Ubiquitination sites in pig articular cartilage at 0, 10 and 30 minutes after explant injury

Cartilage was cut from the metacarpophalangeal joints of pig forefeet. Cutting the tissue out serves as a mechanical injury. Pieces were either snap-frozen at once as uninjured controls or kept at 37 °C in serum-free medium for 10 or 30 minutes. Tryptic peptides carrying the diglycine remnant that trypsin leaves on ubiquitinated lysines were captured with an antibody and quantified label-free, so each row is one modified lysine on one protein.

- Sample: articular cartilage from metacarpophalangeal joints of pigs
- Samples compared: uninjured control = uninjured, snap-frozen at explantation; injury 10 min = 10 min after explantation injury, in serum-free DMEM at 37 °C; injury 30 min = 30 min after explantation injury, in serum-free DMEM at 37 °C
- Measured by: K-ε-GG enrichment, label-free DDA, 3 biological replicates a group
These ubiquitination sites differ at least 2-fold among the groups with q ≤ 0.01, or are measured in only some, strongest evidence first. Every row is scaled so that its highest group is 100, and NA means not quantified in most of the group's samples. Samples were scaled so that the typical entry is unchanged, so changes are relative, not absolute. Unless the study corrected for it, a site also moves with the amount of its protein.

- TPD52 like 2 (TPD52L2 K108) [A0A287B1X5] | uninjured control = 12, injury 10 min = 50, injury 30 min = 100
- A0A287AG44 K490 | uninjured control = 100, injury 10 min = 30, injury 30 min = 13
- Heat shock protein family A (Hsp70) member 8 (HSPA8 K71) [F1S9Q1] | uninjured control = 100, injury 10 min = 66, injury 30 min = 20
- Vimentin (VIM K294) [P02543] | uninjured control = 26, injury 10 min = 69, injury 30 min = 100
- Heat shock 70 kDa protein 1B (HSPA1B K524) [Q6S4N2] | uninjured control = 24, injury 10 min = 89, injury 30 min = 100
- Prelamin-A/C (LMNA K114) [Q3ZD69] | uninjured control = 100, injury 10 min = 31, injury 30 min = 36
- Tubulin alpha-1B chain (TUBA1B K401) [Q2XVP4] | uninjured control = 31, injury 10 min = 56, injury 30 min = 100

Sites on the inducible chaperone HSPA1B (K524), vimentin (K294), tubulin alpha-1B (K401) and TPD52L2 (K108) rise over the time course and peak at 30 minutes. Sites on the constitutive chaperone HSPA8 (K71) and on lamin A/C (K114) are highest in the uninjured controls. Site intensity depends on the amount of the protein as well as on its ubiquitination, and the controls were not incubated in medium after explantation, so time in culture is part of the comparison.